# Particulate metabolites of an equatorial Pacific surface microbial community during incubation with or without deuterium-labelled homarine

Surface seawater from 8 m at an equatorial North Pacific station was held in bottles under simulated mixed-layer light and temperature. Some bottles were spiked with 500 nM 2H3-homarine and others were left unamended. Cells were filtered onto 0.22 µm membranes at the start and after 2, 24 and 48 hours. Homarine (N-methylpicolinic acid) is a common phytoplankton metabolite that some marine bacteria break down to N-methylglutamate and glutamate, and the label lets its products be traced.

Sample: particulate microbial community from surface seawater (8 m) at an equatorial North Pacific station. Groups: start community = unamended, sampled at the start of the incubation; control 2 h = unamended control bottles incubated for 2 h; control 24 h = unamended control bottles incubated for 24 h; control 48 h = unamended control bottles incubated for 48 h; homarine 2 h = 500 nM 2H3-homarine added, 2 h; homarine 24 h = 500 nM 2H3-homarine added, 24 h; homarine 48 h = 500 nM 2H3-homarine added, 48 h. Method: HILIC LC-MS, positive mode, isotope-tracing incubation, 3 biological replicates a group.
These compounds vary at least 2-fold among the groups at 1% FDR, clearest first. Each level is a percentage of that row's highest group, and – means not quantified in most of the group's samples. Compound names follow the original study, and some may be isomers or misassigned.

molecule,start community,control 2 h,control 24 h,control 48 h,homarine 2 h,homarine 24 h,homarine 48 h
Proline,23,25,35,100,26,31,60
Guanosine,29,26,44,100,31,45,100
Deoxyadenosine,12,29,43,66,42,65,100
Lysine,25,32,43,98,43,44,100
Tryptophan,35,32,41,100,43,53,84
Arginine,29,28,44,80,43,39,100
Tyrosine,33,34,46,79,44,51,100
Adenosine,57,42,72,80,61,78,100

The compounds that vary are a small targeted set of amino acids and nucleosides, and most of them rise over time in both unamended and homarine-amended bottles, peaking at 48 h. That pattern points to a general effect of confinement and community growth in the bottles rather than a response specific to homarine. Glutamate, a reported product of homarine breakdown, is not among the compounds that vary.